Proteome of Xenopus laevis A6 kidney epithelial cells across Multicilin-induced multiciliated cell differentiation (rows 1–295 of 591)

A6 is a kidney epithelial cell line from the African clawed frog. Here it carries a stably integrated, dexamethasone-inducible copy of Multicilin (MCI), the master regulator that drives multiciliated cell differentiation, including massive centriole amplification through deuterosomes and assembly of motile cilia. Whole-cell lysates were sampled without induction and at 8, 16, 24, 48 and 72 hours after adding dexamethasone, after the cells had been moved to low-serum medium.

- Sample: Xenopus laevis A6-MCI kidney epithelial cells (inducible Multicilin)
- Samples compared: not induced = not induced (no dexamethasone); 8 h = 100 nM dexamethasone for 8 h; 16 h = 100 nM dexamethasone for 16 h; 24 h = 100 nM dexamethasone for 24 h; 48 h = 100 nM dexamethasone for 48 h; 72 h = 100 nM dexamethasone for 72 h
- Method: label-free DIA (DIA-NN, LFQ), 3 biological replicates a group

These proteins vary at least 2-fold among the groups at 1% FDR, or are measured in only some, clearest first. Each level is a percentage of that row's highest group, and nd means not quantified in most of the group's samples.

Gene	Protein id	Protein	not induced	8 h	16 h	24 h	48 h	72 h
odad4	Q32NU8	Outer dynein arm-docking complex subunit 4	<1	2	11	30	100	72
spata18a.L	A0A1L8H1R3	Mitochondria-eating protein	nd	nd	3	17	78	100
cfap20	Q6GPY6	Cilia- and flagella-associated protein 20	7	7	11	21	77	100
dync2h1.L	A0A8J1MC02	Cytoplasmic dynein 2 heavy chain 1 isoform X1	7	8	9	18	73	100
nme9	Q6IRC5	Thioredoxin domain-containing protein 6	nd	nd	4	19	93	100
ttc26.L	A0A1L8GND8	Intraflagellar transport protein 56	6	6	13	24	72	100
ift74.S	A0A1L8HNY5	Intraflagellar transport protein 74 homolog	8	9	13	25	81	100
ift81.S	A0A1L8HQQ1	Intraflagellar transport protein 81 homolog isoform X1	nd	4	11	23	78	100
ulk4.L	A0A1L8FWL5	Serine/threonine-protein kinase ULK4 isoform X1	6	nd	11	24	100	92
cep131.L	A0A8J0TUH1	Centrosomal protein of 131 kDa isoform X1	12	12	16	26	87	100
cby1.S	A0A8J0UZK3	chibby homolog 1 S homeolog isoform X1	nd	3	18	43	100	94
rsph9.L	A0A1L8G6T9	Radial spoke head protein 9 homolog	7	nd	9	22	100	100
tsga10.L	A0A8J0UFS8	Testis-specific gene 10 protein isoform X1	nd	nd	7	26	83	100
ift27.L	A0A1L8GP42	Intraflagellar transport 27 L homeolog isoform X1	12	12	19	36	85	100
hspb11.L	Q66GV7	Heat shock protein family B (Small) member 11 L homeolog	10	11	14	22	66	100
efhc2.L	A0A1L8HF70	EF-hand domain-containing family member C2 isoform X1	nd	nd	5	19	100	49
LOC108715377	A0A1L8GEJ5	Dynein axonemal assembly factor 1	nd	nd	8	31	100	85
ak7.S	A0A8J0TPA3	Adenylate kinase 7 S homeolog isoform X1	nd	nd	5	21	100	79
dnai1.L	A0A1L8I3C7	Dynein, axonemal, intermediate chain 1 L homeolog isoform X1	7	nd	12	30	100	96
ccdc61.L	A0A1L8F890	Centrosomal protein CCDC61	9	10	18	45	91	100
ift88.S	A0A1L8HAP4	Intraflagellar transport protein 88 homolog	10	16	15	24	79	100
dnali1	Q6GN86	Axonemal dynein light intermediate polypeptide 1	nd	nd	7	23	100	91
ift80.L	A0A1L8GAT4	Intraflagellar transport protein 80 homolog	12	13	15	26	79	100
dnaaf2	B1H1W9	Protein kintoun	19	19	21	34	100	99
LOC108715441	A0A8J0V5J8	Transmembrane protein 231	4	nd	6	18	79	100
ift122.L	A0A1L8GPM1	Intraflagellar transport protein 122 homolog	11	10	12	18	76	100
tubb4b.S	Q7ZY50	Tubulin beta chain	14	13	16	25	81	100
LOC108697068	A0A8J0TDW2	Phospholipase A2 inhibitor subunit gamma B	13	19	26	30	60	100
cep76	Q6DDX8	Centrosomal protein of 76 kDa	nd	12	30	69	100	100
LOC121397893	A0A8J1LQS1	Tubulin alpha chain	nd	nd	5	19	70	100
traf3ip1.L	A0A1L8EWR0	TRAF3-interacting protein 1	nd	nd	13	29	90	100
efcab5.S	A0A1L8H4V2	EF-hand calcium-binding domain-containing protein 5 isoform X1	nd	nd	10	15	100	70
ift46.S	A0A8J0TYI2	Intraflagellar transport protein 46 homolog	9	nd	12	26	90	100
cspp1.L	A0A8J1L1F0	Centrosome and spindle pole-associated protein 1 isoform X1	nd	nd	10	20	63	100
tekt1.L	Q6IP53	Tektin	nd	nd	9	30	100	58
daw1	Q5FWQ6	Dynein assembly factor with WD repeat domains 1	nd	nd	17	31	91	100
rpgr.S	Q2N2B4	X-linked retinitis pigmentosa GTPase regulator	16	16	23	36	87	100
dnai2	Q4QR00	Dynein axonemal intermediate chain 2	nd	nd	nd	12	75	100
cfap410.S	Q68EZ7	Cilia and flagella associated protein 410 S homeolog	15	17	18	26	83	100
ptpn6.L	Q4V854	Tyrosine-protein phosphatase non-receptor type	16	5	nd	11	79	100
ift140.L	A0A1L8EYA0	Intraflagellar transport protein 140 homolog	15	16	22	39	87	100
acyp1	Q6DE05	Acylphosphatase-1	20	18	25	35	76	100
anxa1.2.L	Q6DKC4	Annexin	19	19	19	20	59	100
dnaaf5.S	A0A1L8EQB6	Dynein assembly factor 5, axonemal-like	25	23	32	48	90	100
dnajb13.S	Q2VPL2	DnaJ heat shock protein family (Hsp40) member B13 S homeolog	nd	nd	9	26	100	68
efhc1.L	Q6DJD5	EF-hand domain (C-terminal) containing 1 L homeolog	nd	nd	9	27	100	54
dynlt1.L	A0A1L8G8P0	Dynein light chain Tctex-type 1 L homeolog	17	17	19	28	98	100
ift52.L	Q66KF7	Intraflagellar transport 52 L homeolog	nd	8	12	26	88	100
tctn1.L	A0A8J0VB74	Tectonic-1	nd	nd	16	32	89	100
iqub.L	A0A1L8GZ02	IQ and ubiquitin-like domain-containing protein	nd	nd	12	27	100	68
LOC108706710	A0A8J1M1F0	Ankyrin-2 isoform X1	10	22	15	27	87	100
rarres1.L	A0A8J0V9C6	Retinoic acid receptor responder (Tazarotene induced) 1 L homeolog isoform X1	10	100	80	30	23	17
spef1	Q0IH24	Sperm flagellar protein 1	nd	nd	nd	9	72	100
dync2li1.S	A0A1L8G1B7	Cytoplasmic dynein 2 light intermediate chain 1	nd	nd	13	27	87	100
LOC108714094	A0A1L8GL09	Meckelin	nd	nd	17	44	91	100
nes.L	A0A1L8FCC8	Tanabin-like	100	76	65	50	24	16
spaca9.L	A0A1L8F6B4	Sperm acrosome associated 9 L homeolog isoform X1	nd	nd	nd	11	60	100
slc5a6.L	A0A8J0VCR7	Sodium-dependent multivitamin transporter isoform X1	20	17	66	100	42	34
cep43.L	A0A8J0V8S9	Centrosomal protein 43 L homeolog isoform X1	23	23	24	29	95	100
dpcd	A5D8N2	Protein DPCD	24	24	34	51	82	100
lztfl1.L	Q7ZXF9	Leucine zipper transcription factor-like protein 1	25	24	27	32	84	100
unc119b-b	Q6INE2	Protein unc-119 homolog B-B	14	16	28	51	99	100
ift172.L	A0A1L8GCV5	Intraflagellar transport protein 172 homolog	12	18	15	25	75	100
nes.S	A0A1L8F4L7	Tanabin isoform X1	100	74	62	44	21	9
dnah9.S	A0A8J0U141	Dynein heavy chain 9, axonemal isoform X1	nd	nd	nd	8	68	100
dnaaf8	A0A1L8EYB2	Dynein axonemal assembly factor 8	nd	nd	nd	13	74	100
ttc12.L	A0A8J0T8Y0	Tetratricopeptide repeat protein 12 isoform X1	nd	nd	nd	10	100	70
dnaaf5	A0JMW2	Dynein axonemal assembly factor 5	23	24	37	51	87	100
cluap1.L	A0A1L8EYI0	Clusterin-associated protein 1 isoform X1	nd	nd	15	25	79	100
capsl.L	A0A1L8I2M3	Calcyphosin-like protein isoform X1	15	15	15	24	76	100
ift70a	Q6INU8	Intraflagellar transport protein 70A	15	12	12	28	79	100
wdr90.L	A0A1L8EYU3	WD repeat-containing protein 90	nd	nd	13	43	86	100
enkd1.L	A0A1L8GK81	Enkurin domain-containing protein 1 isoform X1	nd	nd	13	35	100	98
pde9a.S	Q4KL87	MGC116558 protein	nd	nd	nd	7	84	100
LOC108717099	A0A1L8GBB1	Rootletin	nd	nd	12	43	78	100
dnah7.L	A0A8J1LUB2	Dynein heavy chain 7, axonemal isoform X2	nd	nd	nd	13	95	100
efhc2.S	A0A1L8H6D0	EF-hand domain-containing family member C2	nd	nd	nd	15	100	56
spag17.L	A0A8J1M6N2	Sperm-associated antigen 17 isoform X1	nd	nd	nd	7	100	66
rsph1.L	Q5PPX1	LOC496054 protein	nd	nd	nd	10	95	100
ift81.L	A0A1L8I137	Intraflagellar transport protein 81 homolog isoform X1	15	14	20	33	77	100
leng9.L	A0A1L8FNE0	Leukocyte receptor cluster (LRC) member 9 L homeolog isoform X1	25	25	25	26	70	100
wdr35.S	A0A1L8G5F0	WD repeat-containing protein 35	13	nd	19	34	87	100
cep78.L	A0A1L8HYF6	Centrosomal protein of 78 kDa	nd	nd	19	45	94	100
wdr19.L	A0A1L8HTM3	WD repeat-containing protein 19	14	28	23	27	67	100
LOC121395681	A0A8J1L9T3	IgGFc-binding protein-like isoform X1	nd	nd	15	51	100	55
LOC108717279	A0A1L8GCH7	Golgin subfamily A member 6-like protein 7	nd	nd	9	30	100	57
nme7.L	A0A1L8HF79	Nucleoside diphosphate kinase 7	8	nd	32	30	100	58
LOC108703278	A0A1L8ERF2	Uncharacterized protein LOC108703278	72	79	92	100	39	18
tcp11l2.L	A0A1L8GY49	T-complex protein 11-like protein 2 isoform X1	13	68	46	100	39	24
rsph6a.L	A0A1L8F867	Radial spoke head protein 6 homolog A	nd	nd	12	14	88	100
tekt4	Q5PPV2	Tektin-4	nd	38	13	25	100	78
cimap1a	Q8AVY1	Ciliary microtubule associated protein 1A	nd	nd	nd	9	95	100
spa17.L	A0A1L8FL71	Sperm autoantigenic protein 17 L homeolog isoform X1	nd	nd	nd	12	100	95
ccdc63.L	A0A8J1L5Z8	Coiled-coil domain containing 63 L homeolog isoform X1	nd	nd	nd	8	100	83
stkld1.L	A0A1L8F5Z4	Serine/threonine kinase-like domain containing 1 L homeolog isoform X1	nd	nd	nd	19	100	93
dcdc2.L	Q7ZWX4	Doublecortin domain containing 2 L homeolog	26	41	29	18	59	100
ift22.S	A0A8J0UAL7	Intraflagellar transport 22 S homeolog isoform X1	18	16	24	33	100	100
cfap70.L	A0A8J1LSC3	Cilia- and flagella-associated protein 70 isoform X1	nd	nd	nd	20	100	88
dnaaf6.L	A0A1L8F6S4	Dynein assembly factor 6, axonemal	nd	nd	19	51	100	82
cfap161.L	Q5PQ12	LOC496017 protein	nd	nd	16	38	100	65
dync2i1.L	A0A1L8FVD3	Cytoplasmic dynein 2 intermediate chain 1 isoform X1	nd	nd	nd	19	78	100
dnaaf10	Q5M7F6	Dynein axonemal assembly factor 10	31	31	36	44	87	100
dync2i2.L	Q3KQ70	Dynein 2 intermediate chain 2 L homeolog	11	nd	11	23	75	100
fbxo16.L	A0A8J1KTJ0	F-box only protein 16 isoform X1	nd	nd	nd	16	99	100
ckb.L	A0A1L8FA08	creatine kinase	30	29	27	30	63	100
tdh.S	A0A8J1KXP9	L-threonine 3-dehydrogenase, mitochondrial isoform X1	9	7	10	25	41	100
LOC108702042	A0A1L8ET48	Tyrosine-protein kinase	17	20	39	87	100	60
lipg.S	A0A1L8HRY6	Endothelial lipase	36	nd	nd	14	48	100
hexdl.L	A0A8J1LUU8	beta-N-acetylhexosaminidase	24	22	26	40	90	100
hsp90aa1.1.L	A0A8J0TIE7	Heat shock protein HSP 90-alpha isoform X1	31	29	34	46	100	98
rhpn2-b	Q63ZR5	Rhophilin-2-B	16	100	51	49	33	26
LOC108711345	A0A1L8H094	Proprotein convertase subtilisin/kexin type 5 isoform X1	100	95	84	56	49	25
lgmn.S	A0A1L8F0I1	Legumain	89	100	96	76	56	25
olfm4.L	A0A1L8F8W9	Olfactomedin 4 L homeolog precursor	12	77	100	77	16	24
spata18a.S	A0A1L8GRZ0	Mitochondria-eating protein	nd	nd	nd	15	74	100
wars1.S	Q7ZWT7	Tryptophan--tRNA ligase, cytoplasmic	34	33	35	45	86	100
ifit1b.L	A0A1L8FJN6	Interferon induced protein with tetratricopeptide repeats 1B L homeolog isoform X1	9	nd	nd	nd	71	100
LOC108711793	A0A8J0UTU8	Phospholipid scramblase	20	25	27	35	92	100
ankrd42.L	A0A8J0TII8	Ankyrin repeat domain 42 L homeolog isoform X1	nd	nd	nd	17	100	82
lrrc23.S	A0A8J1LB56	Leucine-rich repeat-containing protein 23 isoform X1	nd	nd	nd	19	100	97
dcx.L	A0A8J1LGM5	Neuronal migration protein doublecortin isoform X1	94	100	94	62	35	19
fbf1.L	A0A8J1LRG3	Fas-binding factor 1 homolog isoform X1	nd	nd	16	49	100	96
LOC108705079	A0A310UCY0	Glutathione hydrolase 6	15	nd	26	68	100	60
drc3.L	A0A1L8EYS6	Dynein regulatory complex subunit 3	nd	nd	nd	20	87	100
cfap300.L	A0A1L8HJ77	Cilia- and flagella-associated protein 300	nd	nd	18	38	81	100
faim.L	A0A1L8EV66	Fas apoptotic inhibitory molecule L homeolog isoform X1	21	17	16	22	100	94
LOC108696555	A0A1L8FM67	Uncharacterized protein LOC108696555 isoform X1	nd	nd	nd	22	75	100
spag1.S	A0A8J0T515	Sperm-associated antigen 1 isoform X1	29	30	34	43	96	100
slc25a18.S	A0A8J1MQY6	Mitochondrial glutamate carrier 1	27	35	43	45	77	100
enkur.L	Q5PQ29	Enkurin, TRPC channel interacting protein L homeolog	nd	nd	nd	16	100	88
tfcp2l1.L	Q7ZXV7	Lbp-9-prov protein	13	100	31	17	18	15
scaper.S	A0A8J1MS97	S phase cyclin A-associated protein in the endoplasmic reticulum isoform X1	33	31	36	46	94	100
katnb1.S	Q7ZYI4	Katanin p80 WD40 repeat-containing subunit B1	30	29	36	45	77	100
cfap74.L	A0A1L8FM11	Cilia- and flagella-associated protein 74	nd	nd	nd	16	99	100
cfap52.L	Q4V821	Cilia and flagella associated protein 52 L homeolog	nd	nd	15	21	78	100
cabcoco1.L	A0A1L8FIT8	Ciliary-associated calcium-binding coiled-coil protein 1	nd	nd	nd	21	100	99
spata18	Q498J5	Mitochondria-eating protein	nd	nd	nd	10	57	100
caps2.L	A0A8J0U6L3	Calcyphosin-2	18	25	35	49	97	100
cdk7	P20911	Cyclin-dependent kinase 7	28	32	61	100	67	46
kpna2.L	Q7ZYI0	Importin subunit alpha	33	30	75	100	41	16
arl3	Q8QHI3	ADP-ribosylation factor-like protein 3	25	25	28	37	67	100
LOC108705812	A0A8J1MAM5	Serine protease	100	50	26	22	44	23
LOC108718789	A0A1L8I2Y5	Kinesin-like protein KIF27	nd	nd	22	42	90	100
pcsk9.S	A0A1L8GFZ0	Proprotein convertase subtilisin/kexin type 9	43	15	nd	14	38	100
ropn1l	Q4V7T8	Ropporin-1-like protein	nd	nd	nd	20	100	94
kif3a.L	Q98TI1	Kinesin-like protein	37	16	32	38	94	100
kifap3.L	Q6GMZ7	Kinesin-associated protein 3 L homeolog	30	31	32	43	87	100
inf2	Q6NTV6	Inverted formin-2	100	81	78	70	45	28
LOC108701857	A0A8J1LVR4	Sperm-associated antigen 16 protein isoform X1	nd	nd	nd	18	100	81
scd.L	A2RRT2	Acyl-CoA desaturase	100	79	35	20	29	53
egfr.L	A0A1L8FWP8	Receptor protein-tyrosine kinase	25	100	80	60	48	44
cdk1-a	P35567	Cyclin-dependent kinase 1-A	17	14	46	100	45	29
kif2a.S	A0A8J0TXR1	Kinesin-like protein	29	27	31	52	100	88
rfk.L	A0A8J0UFH7	riboflavin kinase	27	33	34	51	100	83
gjc1.L	Q8QFX7	Gap junction protein	22	28	72	100	33	56
iqce.L	A0A1L8EXP2	IQ domain-containing protein E	nd	nd	nd	26	81	100
drc1	Q7T0Y4	Dynein regulatory complex protein 1	nd	30	27	49	100	85
LOC121402185	A0A8J1MRR5	Interleukin-17 receptor E-like	100	65	45	25	54	49
itgb4.L	A0A8J0TTZ4	Integrin beta	35	37	76	100	45	39
kpna2.S	Q7ZX00	Importin subunit alpha	38	23	69	100	42	11
prodh.L	Q4V7V6	Proline dehydrogenase	26	34	42	51	62	100
lgals3.L	Q7ZSY1	Galectin	39	39	39	54	91	100
dnai3.L	A0A1L8GLK8	Dynein intermediate chain 3, axonemal	nd	nd	nd	17	81	100
MGC52622	Q801P2	MGC52622 protein	100	64	44	34	30	55
sugt1.L	A0A1L8HHK1	SGT1 homolog, MIS12 kinetochore complex assembly cochaperone L homeolog isoform X1	41	34	34	41	95	100
rpgrip1l.L	A0A8J0V0X6	protein fantom	nd	nd	22	45	100	90
zc2hc1a.L	A0A8J0VLC7	Zinc finger C2HC domain-containing protein 1A-like	20	nd	nd	31	55	100
slc7a3.L	A0A1L8F708	Solute carrier family 7 member 3 L homeolog isoform X1	23	nd	58	73	83	100
plin2.L	Q6IP21	Perilipin	45	100	97	62	35	27
LOC100036845	A1L1H6	LOC100036845 protein	nd	18	99	100	26	22
dynlt2b.L	A0A1L8GA99	Dynein light chain Tctex-type protein 2B	nd	nd	nd	24	82	100
rabepk	Q6AXB2	Rab9 effector protein with kelch motifs	36	38	39	46	85	100
LOC108699933	A0A8J1LP37	Cilia- and flagella-associated protein 77	34	34	32	44	96	100
stk36.L	A0A1L8EYT7	Serine/threonine-protein kinase 36 isoform X1	nd	nd	23	55	100	94
LOC108705278	A0A310UAW1	Cardiotrophin-1	28	29	35	35	78	100
lmo7.S	A0A8J1MBW8	Uncharacterized protein LOC100037140 isoform X1	36	45	42	31	92	100
cimip2b	A9JS51	Ciliary microtubule inner protein 2B	nd	nd	nd	17	90	100
rgs22.L	A0A1L8FZK1	Regulator of G-protein signaling 22 isoform X1	nd	nd	18	21	100	88
odad3.L	A0A8J0U995	Outer Dynein arm-docking complex subunit 3 isoform X1	nd	nd	nd	24	100	86
bbs2.S	A0A8J0V622	Bardet-Biedl syndrome 2 protein homolog	nd	nd	nd	14	72	100
abcb1.L	Q91586	ATP binding cassette subfamily B member 1 L homeolog	100	100	86	64	39	37
a2m.S	A0A8J0QF15	Alpha-2-macroglobulin S homeolog precursor	66	100	72	70	32	30
iqca1.L	A0A1L8EWK8	Dynein regulatory complex protein 11	nd	nd	nd	25	100	78
tulp3.L	Q6DEE2	TUB like protein 3 L homeolog	33	35	46	57	100	87
rpap3	Q6NU95	RNA polymerase II-associated protein 3	39	37	44	56	83	100
LOC108699390	A0A1L8FCB3	Leucine-rich repeat-containing protein 71	nd	nd	nd	20	81	100
acsbg2	Q7ZYC4	Long-chain-fatty-acid--CoA ligase ACSBG2	65	38	16	25	68	100
kif3a.S	A0A8J0URZ0	Kinesin-like protein	34	33	41	47	84	100
tspan36.S	Q6GP11	Tetraspanin	100	76	54	45	21	25
eps8l2.L	A0A1L8GJJ0	Epidermal growth factor receptor kinase substrate 8-like protein 2	35	38	40	29	100	97
arl6.S	A0A8J1M4Y1	ADP-ribosylation factor-like protein 6	34	35	37	43	86	100
anxa13.L	Q6DFJ4	Annexin	29	36	55	77	90	100
fgfbp1.L	A0A1L8HTE3	Fibroblast growth factor-binding protein 1	78	25	25	44	46	100
LOC108696205	A0A1L8FJQ1	hexokinase	61	100	74	49	26	35
katnip.L	A0A1L8EXD4	Protein KATNIP homolog isoform X1	nd	nd	nd	18	79	100
bdh1a.S	A0A8J0VG18	D-beta-hydroxybutyrate dehydrogenase, mitochondrial isoform X1	31	37	46	57	84	100
txndc9.L	A0A1L8HGV4	Thioredoxin domain containing 9 L homeolog isoform X1	36	34	52	80	100	81
cetn4.L	Q32NQ9	Centrin 4 L homeolog	nd	nd	29	40	98	100
LOC108716574	A0A8J1KMM2	Kinesin-like protein KIF16B isoform X1	29	30	37	40	87	100
wdr54.L	Q0IHE3	WD repeat domain 54 L homeolog	33	24	28	32	73	100
glul-like.1.S	Q7SZ38	Glutamine synthetase	20	100	100	82	52	38
tbx2-a	Q9IBC8	T-box transcription factor TBX2-A	25	100	64	56	79	75
pih1d2.L	A0A1L8FLS6	PIH1 domain-containing protein 2	nd	nd	nd	25	100	93
ctnnal1.S	Q6DEE3	Alpha-catulin	27	30	30	36	100	76
tubb2	P13602	Tubulin beta-2 chain	35	36	36	40	76	100
rfk.S	Q7ZWQ3	riboflavin kinase	30	39	50	60	100	77
XB22169600.L	A0A8J0TXA5	Uncharacterized protein XB22169600.L	100	77	68	44	34	26
LOC108715346	A0A1L8I032	Coiled-coil domain-containing protein 157-like isoform X1	nd	nd	nd	26	97	100
LOC108711037	A0A1L8GY67	Cilia- and flagella-associated protein 54 isoform X1	nd	nd	nd	13	89	100
LOC108695500	A0A8J1L3B3	Uncharacterized protein LOC108695500	100	80	71	48	34	29
oscp1.L	Q5EAW7	MGC85074 protein	28	nd	25	44	87	100
spata6l.L	A0A1L8HY23	Uncharacterized protein LOC734815 isoform X1	nd	nd	nd	21	76	100
scd.S	Q66IP8	MGC86272 protein	100	77	34	24	26	60
ttc21b.L	A0A8J1LRR7	Tetratricopeptide repeat protein 21B	34	34	34	38	65	100
LOC108711741	A0A1L8H372	Histidine N-acetyltransferase	30	38	37	35	77	100
fam151b.L	A0A8J0UGW0	Uncharacterized protein LOC100137669 isoform X1	43	46	46	51	81	100
cfap36	Q7T0S7	Cilia- and flagella-associated protein 36	32	33	32	39	100	79
mapk15	Q501Q9	Mitogen-activated protein kinase 15	nd	nd	nd	34	89	100
txnip.L	Q6DED2	MGC78889 protein	15	100	nd	nd	nd	nd
macroh2a1.L	A0A8J0UMP4	Core histone macro-H2A	22	22	16	35	91	100
cars1.S	A0A1L8GE24	cysteine--tRNA ligase	47	45	46	56	100	97
slc29a2.L	A0A8J0UZ52	Solute carrier family 29 (Equilibrative nucleoside transporter), member 2 L homeolog isoform X1	36	21	77	100	42	37
mdh1.L	A0A8J0QHL7	Malate dehydrogenase	48	47	48	54	79	100
hvcn1	Q5M7E9	Voltage-gated hydrogen channel 1	36	90	100	70	32	nd
dnaaf9.S	A0A1L8HKG2	Uncharacterized protein C20orf194	nd	nd	nd	18	47	100
LOC108719568	A0A1L8FUQ5	Thiosulfate sulfurtransferase	nd	87	100	75	33	39
aldh18a1.L	A0A8J1L4D8	Delta-1-pyrroline-5-carboxylate synthase	42	43	44	50	92	100
P02827	P02827	Heat shock 70 kDa protein	nd	23	26	50	100	24
lgals4.1.L	Q8UW99	Galectin	28	36	29	35	100	90
zdhhc13.L	A0A1L8GID3	Palmitoyltransferase	42	45	47	69	100	89
tubb4	P30883	Tubulin beta-4 chain	34	34	41	48	91	100
irak1bp1	Q08AV8	Interleukin-1 receptor-associated kinase 1-binding protein 1 homolog	nd	nd	19	87	90	100
dcdc2.S	A0A8J1L537	Doublecortin domain-containing protein 2 isoform X1	40	52	38	33	75	100
cibar2b.S	A0A8J1KIH0	CBY1-interacting BAR domain-containing protein 2	nd	nd	nd	23	87	100
anxa1.2.S	A0A1L8HP68	Annexin	38	39	40	44	75	100
dnah3.S	A0A1L8EQI5	Dynein heavy chain 3, axonemal	nd	nd	nd	31	93	100
aass.L	A0A8J1MH27	Aminoadipate-semialdehyde synthase L homeolog isoform X1	44	44	44	49	91	100
ttc24.L	A0A1L8FCC4	Tetratricopeptide repeat protein 24 isoform X1	nd	nd	nd	18	78	100
gprc5cl1.L	A0A1L8ETG6	G-protein coupled receptor family C group 5 member C isoform X1	30	34	33	47	100	80
palm2akap2.S	A0A8J0U5R3	Palm2-akap2 fusion S homeolog isoform X1	100	87	73	66	41	29
atp1b1.S	Q91580	Sodium/potassium-transporting ATPase subunit beta	45	100	72	55	46	39
dnah10.L	A0A8J1L1A4	Dynein heavy chain 10, axonemal isoform X1	nd	nd	nd	31	100	62
LOC108703041	A0A8J0U0M8	GDP-fucose protein O-fucosyltransferase 2	36	43	42	48	82	100
cttnbp2.L	A0A8J0UUD4	Cortactin-binding protein 2	100	81	43	35	86	57
sri.L	A2VDA2	LOC100037199 protein	39	49	50	52	97	100
ccdc15.S	Q2TAT1	Coiled-coil domain containing 15 S homeolog	nd	nd	nd	32	88	100
alcam.L	A0A8J0UC54	Activated leukocyte cell adhesion molecule L homeolog isoform X1	100	93	76	77	58	35
pygm.S	Q6INV9	Alpha-1,4 glucan phosphorylase	41	44	46	51	89	100
ddx21-a	Q9DF35	Nucleolar RNA helicase 2-A	54	68	100	100	48	35
slc7a8.S	Q7ZWV7	MGC53111 protein	53	100	91	79	47	30
lipg.L	A0A1L8I2X6	Endothelial lipase	47	29	nd	18	49	100
nphp1.L	Q6INQ5	MGC81377 protein	nd	nd	nd	32	91	100
ankrd35.L	A0A8J0TE89	Ankyrin repeat domain-containing protein 35 isoform X1	35	36	38	42	89	100
gk.S	Q7SZS6	glycerol kinase	21	nd	20	34	70	100
tuba5.L	A0A1L8HEI6	Tubulin alpha chain	97	100	92	83	53	49
aadat.S	A0A1L8HLG6	Kynurenine/alpha-aminoadipate aminotransferase, mitochondrial isoform X1	46	53	64	68	84	100
mns1.S	A0A8J1MR62	Meiosis-specific nuclear structural protein 1	nd	nd	25	37	100	84
slc1a5.S	Q6GM93	Amino acid transporter	31	60	84	86	97	100
thbs1.L	Q7SY84	MGC64438 protein	84	45	42	33	100	72
ak1.L	Q66J33	Adenylate kinase isoenzyme 1	35	nd	nd	nd	75	100
osgin2.S	A0A1L8FTH9	Oxidative stress-induced growth inhibitor 2	82	100	73	49	34	32
pcdh1.S	A0A8J0UY64	Protocadherin-1 isoform X1	78	62	96	100	34	37
LOC108699929	A0A1L8F1A1	Coiled-coil domain-containing protein 180 isoform X1	nd	nd	nd	13	92	100
cxadr.L	A0A1L8HCY3	Coxsackievirus and adenovirus receptor homolog isoform X1	100	63	42	46	59	55
fank1.L	A0A1L8FJ38	Fibronectin type 3 and ankyrin repeat domains protein 1	nd	nd	nd	31	100	90
alcam.S	Q6GLY1	Activated leukocyte cell adhesion molecule S homeolog precursor	81	74	76	100	78	34
ccdc65.S	A0A1L8H9I0	Dynein regulatory complex protein 1	nd	nd	nd	32	100	88
msra.1.L	A0A1L8GCG0	peptide-methionine (S)-S-oxide reductase	41	44	46	43	72	100
LOC108701206	A0A8J0TLT0	Centrosomal protein of 112 kDa-like isoform X1	37	26	38	70	100	89
LOC100127323	A9JS69	LOC100127323 protein	60	36	55	64	85	100
ahr.L	Q4QY31	Aryl hydrocarbon receptor	100	85	61	65	53	43
LOC108712726	A0A8J1MQM3	Trans-Golgi network integral membrane protein 2 isoform X1	100	99	92	91	55	39
pcnt.L	A0A8J0TUS4	Pericentrin isoform X1	42	37	42	57	100	61
LOC121393044	A0A8J1LH03	Heat shock 70 kDa protein-like	nd	nd	32	49	100	24
slc3a2.L	Q7ZYQ1	MGC53951 protein	39	47	76	98	100	90
sult6b1.1.S	A0A1L8G274	Sulfotransferase	28	36	31	50	82	100
c7orf57.L	A0A1L8FWR7	Uncharacterized protein C7orf57	nd	nd	nd	31	80	100
cfp.L	Q6DCS2	Complement factor properdin L homeolog precursor	59	87	100	80	39	30
txlna.L	A0A8J0U6Z5	Alpha-taxilin isoform X1	35	35	60	84	100	78
ahsa1.S	Q8AVS1	AHA1, activator of heat shock 90kDa protein ATPase homolog 1 S homeolog	43	37	57	78	100	76
daam1.S	A0A8J1LLG7	Disheveled-associated activator of morphogenesis 1-A-like isoform X1	37	22	nd	51	64	100
xrra1.L	A0A1L8HK25	X-ray radiation resistance-associated protein 1 isoform X1	nd	nd	nd	29	100	49
slc1a5.L	A0JPH6	Amino acid transporter	36	46	78	100	93	94
c2cd3.S	A0A1L8HB94	C2 domain-containing protein 3	nd	nd	29	63	100	97
rab23.S	Q6DJJ0	MGC82152 protein	50	49	50	58	87	100
rsph10b.S	A0A8J1M061	Radial spoke head 10 homolog B	nd	nd	nd	29	100	89
ccdc103.L	A0A1L8ESD9	Coiled-coil domain-containing protein 103 isoform X1	nd	nd	36	42	89	100
LOC431899	A0A8J0VEJ0	Girdin isoform X1	100	78	66	60	41	38
ggt1.L	A0A8J0UMS7	Glutathione hydrolase	100	75	63	59	46	44
plxnb2.L	A0A1L8GZ01	Plexin-B2	100	95	77	76	53	48
cfap44.L	A0A1L8HBU3	Cilia- and flagella-associated protein 44	nd	nd	nd	38	100	68
tuba4b.L	Q6DD58	Tubulin alpha chain	99	100	92	78	50	41
sqstm1.L	Q6PGS1	MGC64432 protein	100	61	35	31	27	95
pde6d.L	A0A8J0U4M8	Retinal rod rhodopsin-sensitive cGMP 3',5'-cyclic phosphodiesterase subunit delta	47	50	52	54	83	100
ttc5.L	A0JMT7	LOC431931 protein	55	52	46	48	92	100

Intraflagellar transport subunits (IFT74, IFT81, IFT88, IFT122), axonemal dynein components (DNAI1, DNALI1, ODAD4) and radial spoke protein RSPH9 stay low for the first day and climb steeply at 48–72 hours, which fits assembly of motile cilia following centriole amplification. Fewer proteins fall, but EGFR and the aryl hydrocarbon receptor are highest early and decline as differentiation proceeds. Because the uninduced cells received no dexamethasone, a glucocorticoid, some changes may reflect the drug itself rather than Multicilin.